# Mouse tibial bone marrow proteome across adenine-induced kidney disease and sclerostin/DKK1 bispecific antibody treatment

Male C57BL/6 mice were given an adenine-supplemented diet for six weeks to induce chronic kidney disease, or a control diet. Each group received weekly injections of vehicle or a bispecific antibody that blocks the Wnt inhibitors sclerostin and DKK1. Kidney disease is associated with loss of bone and with accumulation of fat in the marrow. Tibial marrow was collected by centrifugation and analysed.

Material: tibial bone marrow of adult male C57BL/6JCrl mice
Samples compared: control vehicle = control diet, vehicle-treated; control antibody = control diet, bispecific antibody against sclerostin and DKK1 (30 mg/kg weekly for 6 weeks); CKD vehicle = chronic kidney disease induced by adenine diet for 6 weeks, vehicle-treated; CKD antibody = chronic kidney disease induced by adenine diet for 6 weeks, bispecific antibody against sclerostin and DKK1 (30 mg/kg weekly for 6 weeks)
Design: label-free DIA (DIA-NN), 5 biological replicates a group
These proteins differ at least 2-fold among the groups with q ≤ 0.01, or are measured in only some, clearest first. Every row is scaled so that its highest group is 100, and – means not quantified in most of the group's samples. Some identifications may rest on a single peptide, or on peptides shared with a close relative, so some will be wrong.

Apcs (Serum amyloid P-component): control vehicle = 9, control antibody = –, CKD vehicle = 100, CKD antibody = 77; Ighd (Immunoglobulin heavy constant delta): control vehicle = 55, control antibody = 19, CKD vehicle = 100, CKD antibody = 41; Itih4 (Inter alpha-trypsin inhibitor, heavy chain 4): control vehicle = 24, control antibody = 22, CKD vehicle = 100, CKD antibody = 70; Itih3 (Inter-alpha-trypsin inhibitor heavy chain H3): control vehicle = 22, control antibody = 21, CKD vehicle = 100, CKD antibody = 57; Mup20 (Major urinary protein 20): control vehicle = 100, control antibody = 84, CKD vehicle = –, CKD antibody = 11; Agt (Angiotensinogen): control vehicle = 35, control antibody = 29, CKD vehicle = 100, CKD antibody = 62; Kera (Keratocan): control vehicle = –, control antibody = 100, CKD vehicle = 10, CKD antibody = 18; Sult1a1 (Sulfotransferase): control vehicle = 40, control antibody = 26, CKD vehicle = 100, CKD antibody = 47; Ighv7-1 (Immunoglobulin heavy variable 7-1): control vehicle = 16, control antibody = 20, CKD vehicle = 66, CKD antibody = 100; Scd1 (Acyl-CoA desaturase 1): control vehicle = 31, control antibody = 18, CKD vehicle = 100, CKD antibody = 42; Cyp2f2 (Cytochrome P450 2F2): control vehicle = 39, control antibody = 25, CKD vehicle = 100, CKD antibody = 41; Plin1 (Perilipin-1): control vehicle = 39, control antibody = 23, CKD vehicle = 100, CKD antibody = 28.
Ces1b (Carboxylic ester hydrolase): control vehicle = 43, control antibody = 32, CKD vehicle = 100, CKD antibody = 60; Serpina3m (Serine protease inhibitor A3M): control vehicle = 30, control antibody = 30, CKD vehicle = 100, CKD antibody = 63; Hrg (Histidine-rich glycoprotein): control vehicle = 39, control antibody = 38, CKD vehicle = 100, CKD antibody = 61; Ctsk (Cathepsin K): control vehicle = 22, control antibody = 17, CKD vehicle = 100, CKD antibody = 26; Aldh1a2 (Retinal dehydrogenase 2): control vehicle = 42, control antibody = 37, CKD vehicle = 100, CKD antibody = 74; Acp5 (Tartrate-resistant acid phosphatase type 5): control vehicle = 59, control antibody = 29, CKD vehicle = 100, CKD antibody = 42; Mup14 (Major urinary protein 12): control vehicle = 100, control antibody = 91, CKD vehicle = 25, CKD antibody = 18; Gpld1 (Phosphatidylinositol-glycan-specific phospholipase D): control vehicle = 51, control antibody = 39, CKD vehicle = 100, CKD antibody = 69; Mup1 (Major urinary protein 1): control vehicle = 75, control antibody = 100, CKD vehicle = 15, CKD antibody = 28; Ambp (Protein AMBP): control vehicle = 40, control antibody = 40, CKD vehicle = 100, CKD antibody = 92; Kng1 (Kininogen-1): control vehicle = 44, control antibody = 36, CKD vehicle = 100, CKD antibody = 69; Apob (Apolipoprotein B-100): control vehicle = 41, control antibody = 35, CKD vehicle = 100, CKD antibody = 56.
Bank1 (B-cell scaffold protein with ankyrin repeats): control vehicle = 69, control antibody = 40, CKD vehicle = 100, CKD antibody = 59; Slc6a9 (Sodium- and chloride-dependent glycine transporter 1): control vehicle = 100, control antibody = 60, CKD vehicle = 36, CKD antibody = 44; Cyp1b1 (Cytochrome P450 1B1): control vehicle = 48, control antibody = 40, CKD vehicle = 100, CKD antibody = 72; Thrsp (Thyroid hormone-inducible hepatic protein): control vehicle = 24, control antibody = 30, CKD vehicle = 100, CKD antibody = –; Btla (B- and T-lymphocyte attenuator): control vehicle = 64, control antibody = 34, CKD vehicle = 100, CKD antibody = 56; C6 (Complement component C6): control vehicle = 100, control antibody = 88, CKD vehicle = 44, CKD antibody = 38; Fabp4 (Fatty acid-binding protein, adipocyte): control vehicle = 62, control antibody = 41, CKD vehicle = 100, CKD antibody = 60; Cstdc4 (Cystatin domain containing 4): control vehicle = 35, control antibody = 42, CKD vehicle = 100, CKD antibody = 78; Cd74 (H-2 class II histocompatibility antigen gamma chain): control vehicle = 65, control antibody = 41, CKD vehicle = 100, CKD antibody = 51; Cstdc5 (Cystatin domain containing 5): control vehicle = 35, control antibody = 47, CKD vehicle = 100, CKD antibody = 91; Fmo1 (Flavin-containing monooxygenase 1): control vehicle = 50, control antibody = 46, CKD vehicle = 100, CKD antibody = 61; H2-Eb1 (Histocompatibility 2, class II antigen E beta): control vehicle = 65, control antibody = 44, CKD vehicle = 100, CKD antibody = 54.
Apoa4 (Apolipoprotein A-IV): control vehicle = 40, control antibody = 42, CKD vehicle = 100, CKD antibody = 74; Fetub (Fetuin-B): control vehicle = 41, control antibody = 37, CKD vehicle = 100, CKD antibody = 53; Ms4a1 (B-lymphocyte antigen CD20): control vehicle = 80, control antibody = 38, CKD vehicle = 100, CKD antibody = 48; Cfd (Complement factor D): control vehicle = 50, control antibody = 34, CKD vehicle = 100, CKD antibody = 75; Cd79a (B-cell antigen receptor complex-associated protein alpha chain): control vehicle = 64, control antibody = 37, CKD vehicle = 100, CKD antibody = 50; Fgg (Fibrinogen gamma chain): control vehicle = 46, control antibody = 47, CKD vehicle = 100, CKD antibody = 100; Ftl1 (Ferritin): control vehicle = 46, control antibody = 39, CKD vehicle = 100, CKD antibody = 87; Serpina1e (Alpha-1-antitrypsin 1-5): control vehicle = 100, control antibody = 86, CKD vehicle = 32, CKD antibody = 33; C4b (Complement C4-B): control vehicle = 49, control antibody = 45, CKD vehicle = 100, CKD antibody = 77; Cyp4b1 (Cytochrome P450 4B1): control vehicle = 79, control antibody = 50, CKD vehicle = 100, CKD antibody = 66; H2-Ob (Histocompatibility 2, O region beta locus): control vehicle = 69, control antibody = 33, CKD vehicle = 100, CKD antibody = 61; Ces1c (Carboxylesterase 1C): control vehicle = 55, control antibody = 42, CKD vehicle = 100, CKD antibody = 66.
Ighv7-3 (Immunoglobulin heavy variable 7-3): control vehicle = 52, control antibody = 34, CKD vehicle = 100, CKD antibody = 66; Nfkbie (NF-kappa-B inhibitor epsilon): control vehicle = 58, control antibody = 34, CKD vehicle = 100, CKD antibody = 73; Pon1 (Serum paraoxonase/arylesterase 1): control vehicle = 54, control antibody = 37, CKD vehicle = 100, CKD antibody = 52; Icam4 (Intercellular adhesion molecule 4): control vehicle = 100, control antibody = 69, CKD vehicle = 44, CKD antibody = 57; Rsrp1 (Arginine/serine-rich protein 1): control vehicle = 71, control antibody = 100, CKD vehicle = –, CKD antibody = 30; Cd22 (B-cell receptor CD22): control vehicle = 79, control antibody = 46, CKD vehicle = 100, CKD antibody = 70; Kng2 (Kininogen 2): control vehicle = 43, control antibody = 46, CKD vehicle = 97, CKD antibody = 100; Serpina10 (Protein Z-dependent protease inhibitor): control vehicle = 50, control antibody = 43, CKD vehicle = 100, CKD antibody = 70; Fgb (Fibrinogen beta chain): control vehicle = 51, control antibody = 42, CKD vehicle = 100, CKD antibody = 96; Gimap7 (GTPase, IMAP family member 7): control vehicle = 72, control antibody = 42, CKD vehicle = 100, CKD antibody = 64; H2-Ab1 (H-2 class II histocompatibility antigen, A beta chain): control vehicle = 87, control antibody = 45, CKD vehicle = 100, CKD antibody = 77; Shtn1 (Shootin-1): control vehicle = 56, control antibody = 47, CKD vehicle = 100, CKD antibody = 59.
Crp (C-reactive protein): control vehicle = 46, control antibody = 44, CKD vehicle = 100, CKD antibody = 62; H2-DMb2 (H2-M beta 2): control vehicle = 79, control antibody = 47, CKD vehicle = 100, CKD antibody = 68; Kynu (Kynureninase): control vehicle = 68, control antibody = 44, CKD vehicle = 100, CKD antibody = 56; Trp53i11 (Tumor protein p53-inducible protein 11): control vehicle = 63, control antibody = 49, CKD vehicle = 100, CKD antibody = 68; Cp (Ceruloplasmin): control vehicle = 58, control antibody = 46, CKD vehicle = 100, CKD antibody = 74; Itih2 (Inter-alpha-trypsin inhibitor heavy chain H2): control vehicle = 62, control antibody = 44, CKD vehicle = 100, CKD antibody = 75; Tspan33 (Tetraspanin-33): control vehicle = 100, control antibody = 64, CKD vehicle = 45, CKD antibody = 57; Fga (Fibrinogen alpha chain): control vehicle = 51, control antibody = 45, CKD vehicle = 100, CKD antibody = 98; Ahsp (Alpha-hemoglobin-stabilizing protein): control vehicle = 100, control antibody = 55, CKD vehicle = 44, CKD antibody = 50; Stfa2 (Stefin-2): control vehicle = 41, control antibody = 45, CKD vehicle = 100, CKD antibody = 73; Rgcc (Regulator of cell cycle RGCC): control vehicle = 100, control antibody = 78, CKD vehicle = 37, CKD antibody = 48; Hbb-bs (Beta-globin): control vehicle = 100, control antibody = 46, CKD vehicle = 81, CKD antibody = 52.
Ighg2b (Immunoglobulin heavy constant gamma 2B): control vehicle = 37, control antibody = 44, CKD vehicle = 72, CKD antibody = 100; Lcat (Phosphatidylcholine-sterol acyltransferase): control vehicle = 60, control antibody = 44, CKD vehicle = 100, CKD antibody = 68; Dmtn (Dematin): control vehicle = 100, control antibody = 58, CKD vehicle = 65, CKD antibody = 46; Adh1 (Alcohol dehydrogenase 1): control vehicle = 59, control antibody = 45, CKD vehicle = 100, CKD antibody = 56; Rnase4 (Ribonuclease 4): control vehicle = 45, control antibody = 47, CKD vehicle = 100, CKD antibody = 90; Amy1 (Alpha-amylase 1): control vehicle = 49, control antibody = 33, CKD vehicle = 100, CKD antibody = 65; Orm1 (Alpha-1-acid glycoprotein 1): control vehicle = 44, control antibody = 46, CKD vehicle = 100, CKD antibody = 83; F13b (Coagulation factor XIII B chain): control vehicle = 61, control antibody = 43, CKD vehicle = 100, CKD antibody = 83; Slc5a3 (Sodium/myo-inositol cotransporter): control vehicle = 61, control antibody = 58, CKD vehicle = 100, CKD antibody = 44; Serpina3n (Serine (or cysteine) peptidase inhibitor, clade A, member 3N): control vehicle = 45, control antibody = 47, CKD vehicle = 100, CKD antibody = 72; Gzma (Granzyme A): control vehicle = 62, control antibody = 40, CKD vehicle = 88, CKD antibody = 100; Serpinf2 (Alpha-2-antiplasmin): control vehicle = 55, control antibody = 42, CKD vehicle = 100, CKD antibody = 47.
Tmem163 (Transmembrane protein 163): control vehicle = 32, control antibody = 43, CKD vehicle = 100, CKD antibody = 68; Ccndbp1 (Cyclin-D1-binding protein 1): control vehicle = 100, control antibody = 49, CKD vehicle = 80, CKD antibody = 53; Dclk1 (Serine/threonine-protein kinase DCLK1): control vehicle = 47, control antibody = 57, CKD vehicle = 100, CKD antibody = 81; Proz (Vitamin K-dependent protein Z): control vehicle = 53, control antibody = 43, CKD vehicle = 100, CKD antibody = 75; Mier3 (Mesoderm induction early response protein 3): control vehicle = 100, control antibody = 72, CKD vehicle = 50, CKD antibody = 67; Hsh2d (Hematopoietic SH2 domain-containing protein): control vehicle = 100, control antibody = 36, CKD vehicle = 74, CKD antibody = 38; Trim10 (Tripartite motif-containing protein 10): control vehicle = 100, control antibody = 53, CKD vehicle = 49, CKD antibody = 54; Pax5 (Paired box protein Pax-5): control vehicle = 90, control antibody = 44, CKD vehicle = 100, CKD antibody = 51; Slc40a1 (Ferroportin): control vehicle = 100, control antibody = 60, CKD vehicle = 68, CKD antibody = 47; Col15a1 (Collagen alpha-1(XV) chain): control vehicle = 56, control antibody = 100, CKD vehicle = 45, CKD antibody = 33; Il4i1 (L-amino-acid oxidase): control vehicle = 88, control antibody = 49, CKD vehicle = 100, CKD antibody = 74; Pzp (Pregnancy zone protein): control vehicle = 60, control antibody = 45, CKD vehicle = 100, CKD antibody = 64.
Hemgn (Hemogen): control vehicle = 100, control antibody = 74, CKD vehicle = 46, CKD antibody = 57; Prnp (Major prion protein): control vehicle = 100, control antibody = 61, CKD vehicle = 60, CKD antibody = 48; Hpx (Hemopexin): control vehicle = 47, control antibody = 45, CKD vehicle = 100, CKD antibody = 66; Eif2ak1 (Eukaryotic translation initiation factor 2-alpha kinase 1): control vehicle = 100, control antibody = 58, CKD vehicle = 50, CKD antibody = 50; Mns1 (Meiosis-specific nuclear structural protein 1): control vehicle = 100, control antibody = 78, CKD vehicle = 48, CKD antibody = 68; Ighv10-1 (Immunoglobulin heavy variable 10-1): control vehicle = 37, control antibody = 34, CKD vehicle = 49, CKD antibody = 100; C5 (Complement C5): control vehicle = 55, control antibody = 49, CKD vehicle = 100, CKD antibody = 73; Apod (Apolipoprotein D): control vehicle = 51, control antibody = 40, CKD vehicle = 100, CKD antibody = 54; Stfa1 (Stefin-1): control vehicle = 48, control antibody = 68, CKD vehicle = 98, CKD antibody = 100; Dpep2 (Dipeptidase): control vehicle = 50, control antibody = 44, CKD vehicle = 100, CKD antibody = 93; Marchf8 (E3 ubiquitin-protein ligase MARCHF8): control vehicle = 100, control antibody = 56, CKD vehicle = 50, CKD antibody = 44; Gimap8 (GTPase IMAP family member 8): control vehicle = 74, control antibody = 47, CKD vehicle = 100, CKD antibody = 71.
Mbl2 (Mannose-binding protein C): control vehicle = 50, control antibody = 45, CKD vehicle = 100, CKD antibody = 69; Stfa3 (Stefin-3): control vehicle = 48, control antibody = 58, CKD vehicle = 97, CKD antibody = 100; Cpb2 (Carboxypeptidase B2): control vehicle = 54, control antibody = 49, CKD vehicle = 100, CKD antibody = 66; Mtarc1 (Mitochondrial amidoxime-reducing component 1): control vehicle = 59, control antibody = 50, CKD vehicle = 100, CKD antibody = 68; Slc38a5 (Sodium-coupled neutral amino acid transporter 5): control vehicle = 100, control antibody = 85, CKD vehicle = 49, CKD antibody = 69; Cpn1 (Carboxypeptidase N catalytic chain): control vehicle = 62, control antibody = 48, CKD vehicle = 100, CKD antibody = 66; Icoslg (ICOS ligand): control vehicle = 63, control antibody = 44, CKD vehicle = 100, CKD antibody = 83; Lpl (Lipoprotein lipase): control vehicle = 57, control antibody = 47, CKD vehicle = 100, CKD antibody = 69; Serpina6 (Corticosteroid-binding globulin): control vehicle = 74, control antibody = 48, CKD vehicle = 100, CKD antibody = 67; Dut (Deoxyuridine 5'-triphosphate nucleotidohydrolase): control vehicle = 100, control antibody = 59, CKD vehicle = 40, CKD antibody = 55; Defa20 (Alpha-defensin 20): control vehicle = 52, control antibody = 42, CKD vehicle = 85, CKD antibody = 100; Aoc3 (Amine oxidase [copper-containing] 3): control vehicle = 54, control antibody = 60, CKD vehicle = 100, CKD antibody = 44.
Irf4 (Interferon regulatory factor 4): control vehicle = 100, control antibody = 46, CKD vehicle = 70, CKD antibody = 53; Josd2 (Josephin-2): control vehicle = 100, control antibody = 62, CKD vehicle = 47, CKD antibody = 65; Rsad2 (S-adenosylmethionine-dependent nucleotide dehydratase RSAD2): control vehicle = 100, control antibody = 52, CKD vehicle = 59, CKD antibody = 50; Tnfsf13 (Tumor necrosis factor ligand superfamily member 13): control vehicle = 48, control antibody = 100, CKD vehicle = 74, CKD antibody = 92; Btnl10 (Butyrophilin-like protein 10): control vehicle = 100, control antibody = 75, CKD vehicle = 50, CKD antibody = 56; Sfn (14-3-3 protein sigma): control vehicle = 82, control antibody = 46, CKD vehicle = 100, CKD antibody = 76; Tnfrsf14 (Tumor necrosis factor receptor superfamily, member 14 (herpesvirus entry mediator)): control vehicle = 100, control antibody = 56, CKD vehicle = 58, CKD antibody = 44; Cd2 (T-cell surface antigen CD2): control vehicle = 100, control antibody = 44, CKD vehicle = 88, CKD antibody = 66; Iap (IgE-binding protein): control vehicle = 100, control antibody = 65, CKD vehicle = 48, CKD antibody = 85; Aldh1l2 (Mitochondrial 10-formyltetrahydrofolate dehydrogenase): control vehicle = 53, control antibody = 100, CKD vehicle = 47, CKD antibody = 85; Nudt22 (Uridine diphosphate glucose pyrophosphatase NUDT22): control vehicle = 68, control antibody = 100, CKD vehicle = 47, CKD antibody = 54; Cav1 (Caveolin-1): control vehicle = 68, control antibody = 100, CKD vehicle = 72, CKD antibody = 45.
Ly6g (Lymphocyte antigen 6G): control vehicle = 48, control antibody = 100, CKD vehicle = 61, CKD antibody = 87; Nnmt (Nicotinamide N-methyltransferase): control vehicle = 57, control antibody = 50, CKD vehicle = 100, CKD antibody = 62; Bcl2l11 (Bcl-2-like protein 11): control vehicle = 100, control antibody = 49, CKD vehicle = 64, CKD antibody = 67; H2-DMa (Class II histocompatibility antigen, M alpha chain): control vehicle = 58, control antibody = 46, CKD vehicle = 100, CKD antibody = 69; Adipoq (Adiponectin): control vehicle = 55, control antibody = 46, CKD vehicle = 100, CKD antibody = 54; Niban3 (Niban apoptosis regulator 3): control vehicle = 100, control antibody = 50, CKD vehicle = 63, CKD antibody = 56; C8a (Complement component C8 alpha chain): control vehicle = 100, control antibody = 95, CKD vehicle = 73, CKD antibody = 47; Fam210b (Protein FAM210B, mitochondrial): control vehicle = 100, control antibody = 49, CKD vehicle = 48, CKD antibody = 47.

Adipocyte proteins peak in vehicle-treated kidney-disease marrow and are lower with antibody, in line with more marrow fat in that group. These include perilipin-1, stearoyl-CoA desaturase, Thrsp and Aoc3. The same pattern holds for the osteoclast enzymes cathepsin K and tartrate-resistant acid phosphatase, while plasma acute-phase proteins such as serum amyloid P and inter-alpha-trypsin inhibitor chains are raised with kidney disease.